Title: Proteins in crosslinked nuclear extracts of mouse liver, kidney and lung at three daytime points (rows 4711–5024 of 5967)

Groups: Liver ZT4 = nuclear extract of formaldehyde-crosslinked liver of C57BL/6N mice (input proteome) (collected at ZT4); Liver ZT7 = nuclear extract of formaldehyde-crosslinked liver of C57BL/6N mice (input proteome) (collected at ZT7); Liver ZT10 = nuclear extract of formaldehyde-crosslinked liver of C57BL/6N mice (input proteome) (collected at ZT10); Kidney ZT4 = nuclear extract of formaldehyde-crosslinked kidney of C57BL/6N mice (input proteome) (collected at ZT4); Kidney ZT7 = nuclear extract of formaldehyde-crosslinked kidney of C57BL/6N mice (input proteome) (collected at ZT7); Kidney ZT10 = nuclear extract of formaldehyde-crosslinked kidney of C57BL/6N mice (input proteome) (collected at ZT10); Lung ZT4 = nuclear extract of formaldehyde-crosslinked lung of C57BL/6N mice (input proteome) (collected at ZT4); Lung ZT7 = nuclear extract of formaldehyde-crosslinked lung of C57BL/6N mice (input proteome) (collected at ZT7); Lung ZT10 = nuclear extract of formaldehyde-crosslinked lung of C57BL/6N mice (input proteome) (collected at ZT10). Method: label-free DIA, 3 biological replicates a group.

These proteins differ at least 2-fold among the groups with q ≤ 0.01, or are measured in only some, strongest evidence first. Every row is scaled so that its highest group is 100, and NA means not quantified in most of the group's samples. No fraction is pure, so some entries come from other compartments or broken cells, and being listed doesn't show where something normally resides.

gene	description	Liver ZT4	Liver ZT7	Liver ZT10	Kidney ZT4	Kidney ZT7	Kidney ZT10	Lung ZT4	Lung ZT7	Lung ZT10
Ilf3	Interleukin enhancer-binding factor 3	70	73	40	79	100	54	63	58	73
Bad	Bcl2-associated agonist of cell death	38	24	35	76	44	32	72	100	53
Tgtp2/Tgtp1	T-cell-specific guanine nucleotide triphosphate-binding protein 2	49	36	57	67	84	55	97	100	57
Mblac2	Acyl-coenzyme A thioesterase MBLAC2	100	57	88	37	41	54	67	69	70
Hspb2	Heat shock protein beta-2	NA	NA	11	NA	NA	NA	100	13	21
Hnrnpa0	Heterogeneous nuclear ribonucleoprotein A0	74	75	40	100	83	72	69	74	84
Tbcd	Tubulin-specific chaperone D	25	29	48	29	45	100	64	67	59
Sec31a	Protein transport protein Sec31A	78	55	100	41	48	54	40	39	43
Eva1c	Protein eva-1 homolog C	NA	NA	NA	NA	NA	23	66	100	75
Fhip1b	FHF complex subunit HOOK-interacting protein 1B	37	52	61	53	90	100	49	44	73
Rbm7	RNA-binding protein 7	56	48	25	100	69	34	47	49	56
Psmg3	Proteasome assembly chaperone 3	68	49	100	32	33	NA	88	85	52
Dnajb11	DnaJ homolog subfamily B member 11	77	82	60	100	43	38	51	50	45
Itga7	Integrin alpha-7	NA	NA	NA	82	84	28	100	91	90
Ints4	Integrator complex subunit 4	79	100	61	30	44	59	32	39	48
Hprt1	Hypoxanthine-guanine phosphoribosyltransferase	49	42	78	95	100	85	75	68	61
Med8	Mediator of RNA polymerase II transcription subunit 8	71	100	30	95	68	34	31	27	33
Kiaa0319l	Dyslexia-associated protein KIAA0319-like protein	45	NA	29	100	62	47	32	37	42
Ktn1	Kinectin	81	68	47	51	66	43	79	70	100
Kng2	Isoform of Q6S9I3, Kininogen 2	NA	NA	66	99	40	24	100	97	49
Oga	Protein O-GlcNAcase	35	54	61	78	85	100	78	70	65
Sarnp	SAP domain-containing ribonucleoprotein	100	96	38	47	42	27	53	54	57
Agk	Acylglycerol kinase, mitochondrial	77	34	66	68	63	98	86	100	68
Atp6v1g3	V-type proton ATPase subunit G 3	NA	NA	NA	100	95	45	NA	NA	NA
Pus7	Pseudouridylate synthase 7 homolog	NA	43	90	51	41	100	67	67	49
Eif1ax	Eukaryotic translation initiation factor 1A, X-chromosomal	82	76	100	57	61	41	56	63	54
Cct4	T-complex protein 1 subunit delta	54	72	100	30	41	63	49	52	47
Xpnpep2	Xaa-Pro aminopeptidase 2	NA	NA	NA	42	38	35	68	100	66
Luc7l2	Putative RNA-binding protein Luc7-like 2	74	100	35	94	88	46	39	36	38
Tdrd6	Tudor domain-containing protein 6	NA	NA	NA	75	66	28	95	100	57
Dennd4a	DENN/MADD domain containing 4A	74	100	64	NA	NA	NA	54	40	65
Bicd1	Protein bicaudal D homolog 1	NA	NA	NA	96	93	89	27	59	100
Pes1	Pescadillo homolog	56	100	73	34	45	31	31	28	44
Tubb4b	Tubulin beta-4B chain	45	46	50	80	100	75	86	83	67
Acp1	Low molecular weight phosphotyrosine protein phosphatase	98	84	100	64	48	41	53	62	37
Efr3a	Protein EFR3 homolog A	36	61	51	33	55	75	78	76	100
Dennd1a	DENN domain-containing protein 1A	60	37	32	93	100	63	50	29	55
Bcar1	Breast cancer anti-estrogen resistance protein 1	54	71	39	91	100	71	63	63	86
Mapda	N6-Methyl-AMP deaminase	NA	NA	51	NA	NA	67	51	100	32
Arpc1a	Actin-related protein 2/3 complex subunit 1A	25	58	49	52	62	100	57	55	57
Gkap1	G kinase-anchoring protein 1	54	36	42	83	100	48	41	55	84
Fxr2	RNA-binding protein FXR2	52	60	47	68	70	49	72	71	100
Txndc5	Thioredoxin domain-containing protein 5	100	61	70	57	34	45	73	93	62
Ankrd54	Ankyrin repeat domain-containing protein 54	NA	34	NA	44	60	44	85	100	76
Ewsr1	RNA-binding protein EWS	66	63	38	90	100	28	49	52	45
Nsun5	28S rRNA (cytosine-C(5))-methyltransferase	63	100	59	NA	32	26	28	NA	41
Nasp	Nuclear autoantigenic sperm protein	35	32	43	63	58	36	88	100	40
D8Ertd738e	Leydig cell tumor 10 kDa protein homolog	72	55	36	100	69	40	79	72	89
Cnbp	CCHC-type zinc finger nucleic acid binding protein	100	98	72	79	80	44	41	43	51
Vcp	Transitional endoplasmic reticulum ATPase	57	46	70	53	74	75	83	100	83
Ipo5	Importin-5	53	58	70	42	57	67	100	93	93
C6	Complement component C6	28	50	36	73	48	NA	100	87	49
Phf11	PHD finger protein 11	NA	44	43	54	46	33	83	100	90
Bloc1s6	Biogenesis of lysosome-related organelles complex 1 subunit 6	35	63	31	100	63	62	41	41	37
Aoah	Acyloxyacyl hydrolase	NA	NA	NA	100	50	34	NA	NA	NA
Pigq	Phosphatidylinositol N-acetylglucosaminyltransferase subunit Q	NA	26	NA	55	79	99	72	60	100
Vps72	Vacuolar protein sorting-associated protein 72 homolog	100	78	40	87	81	47	48	33	80
Agap3	Arf-GAP with GTPase, ANK repeat and PH domain-containing protein 3	NA	32	NA	NA	NA	56	81	100	84
Zfand6	AN1-type zinc finger protein 6	66	43	100	60	42	NA	NA	21	NA
Slc30a5	Proton-coupled zinc antiporter SLC30A5	NA	47	55	62	57	100	44	28	48
Mon1a	Vacuolar fusion protein MON1 homolog A	28	90	80	40	32	100	37	28	55
Nr2f2	COUP transcription factor 2	23	68	34	53	64	100	34	62	71
Mcm4	DNA replication licensing factor MCM4	55	41	54	27	26	33	100	52	40
Akr1c20	Akr1c20 protein	51	84	100	NA	NA	NA	NA	NA	12
Herpud1	Homocysteine-responsive endoplasmic reticulum-resident ubiquitin-like domain member 1 protein	85	61	100	44	46	70	NA	41	33
Ap1g2	AP-1 complex subunit gamma-like 2	NA	24	30	54	49	100	83	73	94
Tent4b	Terminal nucleotidyltransferase 4B	100	90	74	29	68	40	NA	NA	NA
Hps5	BLOC-2 complex member HPS5	NA	27	32	36	56	100	57	45	39
Golga5	Golgin subfamily A member 5	56	60	47	100	80	53	46	45	55
Psmd10	26S proteasome non-ATPase regulatory subunit 10	47	40	61	94	100	63	59	54	39
Fmo1	Flavin-containing monooxygenase 1	57	28	100	29	26	84	66	80	81
Bmi1	Polycomb complex protein BMI-1	NA	65	42	72	89	50	78	64	100
Slc12a3	Solute carrier family 12 member 3	NA	NA	NA	41	38	100	NA	NA	NA
Ints11	Integrator complex subunit 11	66	88	62	26	49	100	40	44	41
Dpm3	Dolichol-phosphate mannosyltransferase subunit 3	84	55	83	89	47	100	73	89	42
Ercc2	General transcription and DNA repair factor IIH helicase subunit XPD	71	96	100	33	45	72	40	45	43
Ppp1r1a	Protein phosphatase 1 regulatory subunit 1A	NA	NA	NA	100	53	37	NA	NA	NA
Nmt2	Glycylpeptide N-tetradecanoyltransferase 2	58	73	100	27	29	49	25	31	51
Sema3g	Semaphorin-3G	NA	NA	NA	NA	37	30	70	69	100
Brd3	Bromodomain-containing protein 3	85	100	42	53	57	29	45	58	52
Ambp	Protein AMBP	58	42	72	68	47	47	67	100	65
Cyld	Ubiquitin carboxyl-terminal hydrolase CYLD	79	29	NA	94	82	100	70	72	91
Cyp4f16	Cytochrome P450 CYP4F16	NA	43	NA	NA	NA	40	65	100	74
Avl9	Late secretory pathway protein AVL9 homolog	35	34	38	48	45	100	43	46	43
Bysl	Bystin	65	100	66	29	39	38	36	32	42
Alg14	UDP-N-acetylglucosamine transferase subunit ALG14	36	73	69	70	42	100	76	92	89
Rbm33	RNA-binding protein 33	74	100	57	59	68	48	37	32	45
Cnn3	Calponin-3	43	35	47	100	94	59	57	59	51
Ssh3	Protein phosphatase Slingshot homolog 3	NA	NA	36	70	72	90	86	100	58
Csf1r	Macrophage colony-stimulating factor 1 receptor	75	73	100	32	NA	NA	72	56	55
Micall1	MICAL-like protein 1	32	72	29	74	66	56	64	100	79
Myom2	Myomesin 2	NA	NA	9	NA	NA	NA	100	NA	37
Gnpat	Dihydroxyacetone phosphate acyltransferase	27	38	40	39	42	100	46	51	50
Helz	Probable helicase with zinc finger domain	NA	NA	24	NA	NA	NA	100	NA	16
Pla2g4a	Cytosolic phospholipase A2	NA	NA	NA	NA	27	100	93	79	78
Gbp3	Guanylate-binding protein 3	37	38	69	33	33	100	85	74	67
Sde2	Splicing regulator SDE2	100	55	88	92	66	26	67	55	53
Hgfac	Hepatocyte growth factor activator serine protease	74	74	76	31	30	100	38	51	57
Hdac10	Polyamine deacetylase HDAC10	52	55	100	31	51	56	81	80	62
Plrg1	Pleiotropic regulator 1	62	100	53	49	51	71	41	32	44
Gart	Trifunctional purine biosynthetic protein adenosine-3	53	64	100	29	34	68	62	61	52
Cdk18	Cyclin-dependent kinase 18	41	58	49	83	73	100	67	75	75
Dars1	Aspartate--tRNA ligase, cytoplasmic	57	86	100	36	44	82	42	43	36
Ap5s1	Isoform of Q9D742, Adaptor-related protein 5 complex, sigma 1 subunit	100	85	90	73	74	79	47	43	40
Slu7	Pre-mRNA-splicing factor SLU7	82	100	50	74	69	53	39	37	57
Tfb1m	Dimethyladenosine transferase 1, mitochondrial	66	60	100	NA	33	41	NA	NA	NA
Map4k3	Mitogen-activated protein kinase kinase kinase kinase 3	34	50	45	32	39	58	83	72	100
Pigg	Isoform of D3Z3Y1, Phosphatidylinositol glycan anchor biosynthesis, class G	NA	NA	NA	30	40	100	40	35	NA
Ssrp1	FACT complex subunit SSRP1	87	100	50	45	61	46	57	40	62
Slc25a21	Mitochondrial 2-oxodicarboxylate carrier	38	100	82	NA	55	97	NA	NA	NA
Csnk1g1	Casein kinase I isoform gamma-1	NA	NA	NA	42	40	54	100	85	74
Emc1	ER membrane protein complex subunit 1	66	100	73	40	38	79	42	40	34
Ube2m	NEDD8-conjugating enzyme Ubc12	45	25	61	82	100	67	71	72	47
Loxl2	Lysyl oxidase homolog 2	NA	NA	NA	37	52	NA	87	57	100
Igsf11	Immunoglobulin superfamily member 11	NA	33	30	100	91	66	NA	NA	NA
Plgrkt	Plasminogen receptor (KT)	NA	NA	NA	100	50	63	32	45	28
Tspan15	Tetraspanin-15	NA	NA	NA	NA	NA	NA	59	100	47
Upk3b	Uroplakin-3b	NA	NA	NA	37	44	44	100	88	57
Txn	Thioredoxin	45	38	46	100	74	39	73	78	34
Rprd1a	Regulation of nuclear pre-mRNA domain-containing protein 1A	48	63	35	86	100	65	36	39	39
Epg5	Ectopic P granules protein 5 homolog	32	100	77	NA	42	53	41	41	44
Bola2	BolA-like protein 2	39	45	46	100	62	51	45	51	26
Ghitm	Growth hormone-inducible transmembrane protein	35	NA	73	23	62	100	NA	38	NA
Arl6ip1	ADP-ribosylation factor-like protein 6-interacting protein 1	32	42	51	64	87	100	77	89	48
Mnat1	CDK-activating kinase assembly factor MAT1	100	68	59	95	79	70	45	41	41
Eef2	Elongation factor 2	46	44	100	26	35	51	49	50	38
Mboat7	Membrane-bound acylglycerophosphatidylinositol O-acyltransferase MBOAT7	49	57	78	38	43	100	73	88	53
Vti1b	Vesicle transport through interaction with t-SNAREs homolog 1B	53	36	47	87	74	41	69	82	100
Smpdl3a	Cyclic GMP-AMP phosphodiesterase SMPDL3A	NA	NA	59	100	78	34	NA	24	NA
Arhgap12	Rho GTPase-activating protein 12	79	100	77	62	58	67	44	44	45
Pcid2	PCI domain-containing protein 2	29	41	30	26	26	100	35	33	32
Cops7b	COP9 signalosome complex subunit 7b	42	48	35	58	51	63	70	100	61
Gtf2h4	General transcription factor IIH subunit 4	40	100	58	NA	49	50	33	37	25
Exoc5	Exocyst complex component 5	37	48	41	61	68	100	60	64	85
Srsf11	Isoform of Q3UIX4, Serine and arginine-rich splicing factor 11	97	100	42	74	88	45	44	40	49
Herpud2	Homocysteine-responsive endoplasmic reticulum-resident ubiquitin-like domain member 2 protein	100	49	95	57	53	43	38	47	51
Rnf31	E3 ubiquitin-protein ligase RNF31	62	68	56	40	47	73	87	75	100
Sec62	Translocation protein SEC62	79	100	100	37	35	69	61	57	70
Arl13b	ADP-ribosylation factor-like protein 13B	NA	NA	NA	52	29	NA	86	80	100
Cdk4	Cyclin-dependent kinase 4	40	42	62	83	76	60	100	93	65
Tia1	Cytotoxic granule associated RNA binding protein TIA1	59	41	NA	37	60	52	70	64	100
Eno1	Alpha-enolase	70	54	95	96	93	94	49	100	43
Tmem126b	Complex I assembly factor TMEM126B, mitochondrial	61	NA	81	35	38	100	NA	NA	NA
Tra2b	Transformer-2 protein homolog beta	85	77	51	100	71	51	42	44	42
Itsn1	Intersectin-1	87	100	75	53	51	47	78	79	92
Kif16b	Kinesin-like protein KIF16B	58	54	37	61	80	100	76	56	54
Maz	Myc-associated zinc finger protein	62	60	43	93	100	92	97	92	99
Ppp6r2	Serine/threonine-protein phosphatase 6 regulatory subunit 2	61	99	100	39	68	40	48	60	71
Rufy1	RUN and FYVE domain-containing protein 1	41	45	46	71	100	85	53	58	74
Spryd4	SPRY domain-containing protein 4	52	54	57	60	45	100	34	58	60
Ppfia1	Ppfia1 protein	67	82	48	93	99	53	77	70	100
Nosip	Nitric oxide synthase-interacting protein	45	100	30	48	58	29	51	57	70
Wdr48	WD repeat-containing protein 48	38	37	51	43	48	68	100	91	95
Slit2	Slit homolog 2 protein	NA	24	NA	100	72	55	55	32	42
Rnase4	Ribonuclease 4	47	65	51	100	48	77	55	51	31
Kmt2a	Histone-lysine N-methyltransferase 2A	NA	32	NA	59	79	46	89	66	100
Gpatch11	G patch domain-containing protein 11	38	78	NA	93	100	69	NA	30	NA
Inppl1	Phosphatidylinositol 3,4,5-trisphosphate 5-phosphatase 2	49	66	51	39	51	100	92	63	74
Megf6	Multiple epidermal growth factor-like domains protein 6	NA	NA	NA	21	NA	NA	45	17	100
Col6a5	Collagen alpha-5(VI) chain	32	NA	44	89	100	31	NA	NA	66
Ctr9	RNA polymerase-associated protein CTR9 homolog	62	100	57	35	54	55	34	28	53
Zfand2b	AN1-type zinc finger protein 2B	100	83	99	72	49	39	47	47	34
Prpf31	U4/U6 small nuclear ribonucleoprotein Prp31	81	100	68	37	57	60	59	50	56
Whamm	WASP homolog-associated protein with actin, membranes and microtubules	78	100	98	NA	36	NA	NA	NA	NA
Pusl1	tRNA pseudouridine synthase-like 1	58	61	100	NA	49	60	31	NA	NA
Erf	ETS domain-containing transcription factor ERF	84	86	81	56	100	74	55	44	39
Gatd1	Glutamine amidotransferase-like class 1 domain-containing protein 1	46	49	60	100	97	80	62	73	58
Aip	AH receptor-interacting protein	43	40	47	74	72	41	98	100	74
Dynll2	Dynein light chain 2, cytoplasmic	48	87	53	98	69	98	100	99	85
Ptpn6	Tyrosine-protein phosphatase non-receptor type 6	89	96	94	44	53	89	91	100	74
Tm7sf2	Delta(14)-sterol reductase TM7SF2	45	34	100	NA	NA	NA	NA	NA	NA
Ubap2	Ubiquitin-associated protein 2	83	75	63	94	100	35	51	60	65
Ruvbl1	RuvB-like 1	73	65	74	40	55	60	83	79	100
Efl1	Elongation factor-like GTPase 1	71	100	90	38	54	79	57	71	60
Yars1	Tyrosine--tRNA ligase, cytoplasmic	82	85	100	49	66	59	62	76	57
Slc47a1	Multidrug and toxin extrusion protein 1	NA	NA	NA	28	71	100	NA	NA	NA
Npepl1	Probable aminopeptidase NPEPL1	53	61	100	57	51	84	47	56	39
H2ac20/Hist2h2aa1	Histone H2A type 2-C	35	63	27	43	28	53	31	61	100
Ehbp1	EH domain-binding protein 1	100	79	96	46	44	NA	96	74	80
Slc5a8	Sodium-coupled monocarboxylate transporter 1	NA	NA	NA	32	71	100	NA	NA	NA
Vbp1	Prefoldin subunit 3	36	36	42	79	86	51	91	100	51
Hspbp1	Hsp70-binding protein 1	47	47	66	58	53	100	58	54	38
Znf706	Zinc finger protein 706	71	62	39	100	76	36	34	43	50
Rpap1	RNA polymerase II-associated protein 1	NA	53	39	60	32	100	42	44	55
Znf22	Zinc finger protein 22	39	71	31	74	72	68	56	47	100
Tmem38a	Trimeric intracellular cation channel type A	NA	NA	NA	NA	NA	NA	100	37	60
Tmem87b	Transmembrane protein 87B	NA	38	36	53	29	100	64	50	NA
Bri3bp	BRI3-binding protein	76	100	95	37	36	59	48	43	35
Phyhipl	Phytanoyl-CoA hydroxylase-interacting protein-like	NA	NA	NA	32	47	100	NA	NA	NA
Ppm1b	Protein phosphatase 1B	68	68	90	100	65	49	60	62	33
Bbs5	BBSome complex member BBS5	NA	NA	NA	41	41	100	39	25	NA
Ap3s2	AP-3 complex subunit sigma-2	NA	NA	29	52	58	69	73	73	100
Vps37a	Vacuolar protein sorting-associated protein 37A	50	60	33	100	61	33	35	38	33
Ube2i	SUMO-conjugating enzyme UBC9	48	61	35	90	68	39	92	100	54
Vrk1	Serine/threonine-protein kinase VRK1	64	39	56	73	62	47	100	63	80
Metap2	Methionine aminopeptidase 2	63	80	51	100	81	72	45	45	36
Nat8f2	N-acetyltransferase family 8 member 2	49	81	100	25	31	52	NA	NA	NA
Fbxl20	F-box/LRR-repeat protein 20	42	51	53	36	30	44	79	97	100
Gtf2h1	General transcription factor IIH subunit 1	100	94	58	51	55	64	56	37	29
Ganab	Neutral alpha-glucosidase AB	86	42	99	45	41	87	69	100	67
Pip4k2b	Phosphatidylinositol 5-phosphate 4-kinase type-2 beta	52	59	74	50	50	48	100	98	94
Pigo	GPI ethanolamine phosphate transferase 3, catalytic subunit	NA	38	50	28	29	100	NA	30	NA
Lsm7	U6 snRNA-associated Sm-like protein LSm7	100	76	30	65	44	24	41	40	35
Psmd13	26S proteasome non-ATPase regulatory subunit 13	64	75	94	46	55	72	78	100	78
Sec11a	Signal peptidase complex catalytic subunit SEC11A	60	100	80	55	35	50	58	60	60
Nup133	Nuclear pore complex protein Nup133	89	100	54	52	64	70	49	40	55
Trio	Triple functional domain protein	36	32	42	34	52	57	75	64	100
Bcr	Breakpoint cluster region protein	43	56	45	47	60	91	79	70	100
Ankrd27	Ankyrin repeat domain-containing protein 27	64	60	69	30	44	68	88	93	100
Cfhr1	Complement factor H-related 1	69	78	73	100	55	58	29	50	75
N4bp3	NEDD4-binding protein 3	NA	NA	NA	37	58	NA	83	64	100
Arhgef28	Rho guanine nucleotide exchange factor 28	NA	NA	41	74	91	100	47	44	49
Itpr2	Inositol 1,4,5-trisphosphate-gated calcium channel ITPR2	80	100	97	44	46	99	32	28	38
Ndufaf8	NADH dehydrogenase [ubiquinone] 1 alpha subcomplex assembly factor 8	NA	NA	NA	100	84	35	43	NA	NA
Ccdc12	Coiled-coil domain-containing protein 12	72	88	35	100	79	40	37	36	47
Ube2g1	Ubiquitin-conjugating enzyme E2 G1	37	50	46	100	90	34	60	55	34
Prpf38a	Pre-mRNA-splicing factor 38A	70	81	69	62	52	100	52	30	58
Nbeal2	Neurobeachin-like protein 2	56	43	55	35	44	100	74	88	97
Trip11	Thyroid hormone receptor interactor 11	100	92	71	86	95	60	53	48	62
Slc31a1	High affinity copper uptake protein 1	NA	58	33	NA	NA	100	NA	NA	NA
Lsm12	Protein LSM12	65	100	70	53	57	55	41	55	48
Irgq	Immunity-related GTPase family Q protein	78	60	79	87	100	43	59	67	31
Nol6	Nucleolar protein 6	100	97	71	41	42	33	30	NA	35
Galnt1	Polypeptide N-acetylgalactosaminyltransferase 1	NA	24	34	37	60	100	81	85	54
Sars1	Serine--tRNA ligase, cytoplasmic	43	52	71	52	65	100	67	66	57
Lrrc19	Leucine-rich repeat-containing protein 19	NA	NA	NA	100	53	48	NA	NA	NA
Wwp1	NEDD4-like E3 ubiquitin-protein ligase WWP1	35	41	50	38	40	51	82	84	100
Ubr3	E3 ubiquitin-protein ligase UBR3	59	96	100	54	41	86	33	31	36
Txnl4a	Thioredoxin-like protein 4A	26	75	41	100	58	32	NA	NA	NA
Ttc17	Tetratricopeptide repeat protein 17	100	98	97	42	59	60	60	63	75
Cul7	Cullin-7	NA	32	78	NA	39	70	64	80	100
Champ1	Chromosome alignment-maintaining phosphoprotein 1	87	73	42	89	100	74	55	47	71
Vapb	Vesicle-associated membrane protein-associated protein B	100	56	66	78	52	46	54	42	42
Imp4	U3 small nucleolar ribonucleoprotein protein IMP4	70	100	52	62	57	37	37	26	34
Ccdc126	Coiled-coil domain-containing protein 126	NA	26	NA	100	52	40	82	65	57
Csnk1g3	Casein kinase I isoform gamma-3	41	44	42	63	58	100	82	82	98
Nbas	Neuroblastoma amplified sequence	69	72	100	25	33	58	47	55	90
Marchf5	E3 ubiquitin-protein ligase MARCHF5	46	54	92	25	31	100	27	41	51
Nubp1	Cytosolic Fe-S cluster assembly factor NUBP1	60	56	100	100	96	57	59	70	40
Egln1	Egl nine homolog 1	NA	38	35	100	61	65	71	80	45
Agt	Angiotensinogen	48	38	40	100	67	40	54	79	29
Rbbp5	Retinoblastoma-binding protein 5	66	77	88	33	61	92	89	72	100
B4galt1	Beta-1,4-galactosyltransferase 1	37	32	56	47	40	39	73	100	64
Pigb	GPI alpha-1,2-mannosyltransferase 3	57	64	NA	NA	50	100	55	66	30
Atox1	Copper transport protein ATOX1	46	36	33	100	80	35	49	45	28
Anapc4	Anaphase-promoting complex subunit 4	36	44	50	41	40	81	92	94	100
Ces3b	Carboxylesterase 3B	35	29	100	NA	NA	NA	NA	NA	NA
Sf3a2	Splicing factor 3A subunit 2	70	100	31	93	53	34	41	38	42
Phlpp2	PH domain leucine-rich repeat-containing protein phosphatase 2	NA	NA	NA	NA	36	100	39	NA	NA
Xpot	Exportin-T	63	93	100	43	44	65	41	30	38
Myo7a	Unconventional myosin-VIIa	45	33	41	39	61	92	100	55	84
Cinp	Cyclin-dependent kinase 2-interacting protein	61	100	43	82	81	26	57	51	39
Las1l	Ribosomal biogenesis protein LAS1L	74	100	71	46	51	70	32	31	53
Dpp8	Dipeptidyl peptidase 8	39	44	54	43	47	100	84	83	67
Psd3	PH and SEC7 domain-containing protein 3	62	100	90	NA	NA	38	37	37	52
Heatr6	HEAT repeat-containing protein 6	62	100	86	NA	30	61	41	58	51
Tbcc	Tubulin-specific chaperone C	48	46	64	82	95	60	100	90	62
Akr1c21	Aldo-keto reductase family 1 member C21	NA	NA	NA	62	100	87	NA	NA	NA
Cox16	Cytochrome c oxidase assembly protein COX16 homolog, mitochondrial	77	87	54	100	49	47	NA	NA	NA
Nupl2	Isoform of Q8CIC2, Nucleoporin like 2	90	92	42	100	97	37	39	33	43
Ncf4	Neutrophil cytosol factor 4	NA	31	NA	NA	34	NA	99	100	67
Bcas2	Pre-mRNA-splicing factor SPF27	76	100	34	84	73	33	39	39	37
Them4	Acyl-coenzyme A thioesterase THEM4	25	49	78	46	63	100	NA	NA	NA
Preb	Guanine nucleotide-exchange factor SEC12	61	96	100	27	34	58	32	32	36
Wdr46	WD repeat-containing protein 46	57	100	73	28	52	56	30	NA	40
Slc4a1ap	Isoform of E9PX68, Solute carrier family 4 (anion exchanger), member 1, adaptor protein	100	73	75	45	63	41	60	54	61
Rpa2	Replication protein A 32 kDa subunit	86	100	97	61	74	46	81	96	88
Xab2	Pre-mRNA-splicing factor SYF1	100	86	70	36	65	79	53	44	79
Eif3l	Eukaryotic translation initiation factor 3 subunit L	46	94	100	27	47	81	42	48	61
Med11	Mediator of RNA polymerase II transcription subunit 11	58	35	26	100	66	42	98	76	59
Dock10	Dedicator of cytokinesis protein 10	31	30	NA	NA	NA	31	75	81	100
Ddx42	ATP-dependent RNA helicase DDX42	96	100	66	48	63	51	54	50	60
Rwdd1	RWD domain-containing protein 1	32	53	37	100	70	34	50	47	31
Alg13	UDP-N-acetylglucosamine transferase subunit ALG13	73	36	63	51	52	48	93	100	92
Csgalnact2	Chondroitin sulfate N-acetylgalactosaminyltransferase 2	NA	NA	NA	NA	NA	35	100	92	74
Dnaaf5	Dynein axonemal assembly factor 5	34	100	40	31	31	65	45	71	55
Ints1	Integrator complex subunit 1	76	100	55	32	44	55	31	32	40
Bltp3a	UHRF1 (ICBP90) binding protein 1	74	88	100	78	44	84	31	47	29
Heatr5b	HEAT repeat-containing protein 5B	32	40	42	53	66	100	41	39	52
Irf3	Interferon regulatory factor 3	51	60	100	58	66	35	57	67	39
Eny2	Transcription and mRNA export factor ENY2	100	97	51	92	93	30	55	57	64
Wdr7	WD repeat-containing protein 7	29	29	54	31	61	100	45	40	53
Fnbp1	Formin-binding protein 1	28	27	42	55	54	34	79	100	85
Hectd1	E3 ubiquitin-protein ligase HECTD1	59	83	100	36	43	55	52	47	49
Hpx	Hemopexin	48	57	47	100	40	34	58	61	40
Atrx	Transcriptional regulator ATRX	98	100	54	80	91	59	60	47	87
Rab11fip3	Rab11 family-interacting protein 3	NA	NA	NA	99	100	53	NA	NA	NA
Prune1	Exopolyphosphatase PRUNE1	36	47	82	56	83	90	87	100	68
Tmx4	Thioredoxin-related transmembrane protein 4	55	41	36	99	59	75	59	53	100
Umod	Uromodulin	NA	NA	NA	100	77	44	NA	NA	NA
Ahr	Aryl hydrocarbon receptor	38	39	40	NA	39	44	65	67	100
Atxn1	Ataxin-1	87	90	59	100	84	57	42	50	67
Uchl5	Ubiquitin carboxyl-terminal hydrolase isozyme L5	77	69	84	100	89	62	59	53	38
Cdc34	Ubiquitin-conjugating enzyme E2 R1	71	63	100	71	97	30	65	58	NA
Jpt2	Jupiter microtubule associated homolog 2	47	33	69	100	63	45	50	52	39
Set	Protein SET	49	46	26	89	82	54	94	100	56
Apoc1	Apolipoprotein C-I	50	32	57	95	69	34	72	100	61
Dnajb9	DnaJ homolog subfamily B member 9	88	69	66	100	56	42	51	47	39
Ctnna2	Catenin alpha-2	48	62	70	NA	43	NA	96	51	100
Lemd3	Inner nuclear membrane protein Man1	74	66	43	52	67	59	59	51	100
Ecpas	Proteasome adapter and scaffold protein ECM29	68	83	100	37	47	71	47	47	57
Cdc123	Translation initiation factor eIF2 assembly protein	88	89	100	45	78	80	41	53	34
Nav2	Neuron navigator 2	94	100	90	56	56	52	47	63	60
Trip12	E3 ubiquitin-protein ligase TRIP12	78	100	64	58	80	86	43	47	55
Gvin1	Interferon-induced very large GTPase 1	39	66	70	38	47	55	86	75	100
Sftpa1	Pulmonary surfactant-associated protein A	NA	NA	NA	NA	NA	NA	82	100	38
Tma7	Translation machinery-associated protein 7	100	56	81	55	36	35	39	48	44
Pdia3	Protein disulfide-isomerase A3	76	44	60	59	40	36	83	100	61
Selenbp2	Selenium-binding protein 2	15	100	39	NA	NA	NA	NA	NA	NA
Dut	Deoxyuridine 5'-triphosphate nucleotidohydrolase	52	39	80	88	80	100	67	63	39
Trub1	Pseudouridylate synthase TRUB1	43	45	NA	100	62	52	NA	33	NA
Hnrnpdl	Heterogeneous nuclear ribonucleoprotein D-like	60	54	29	100	80	40	60	62	55
Ist1	IST1 homolog	45	39	60	91	100	52	67	64	50
Wtap	Pre-mRNA-splicing regulator WTAP	89	100	62	82	93	54	50	37	72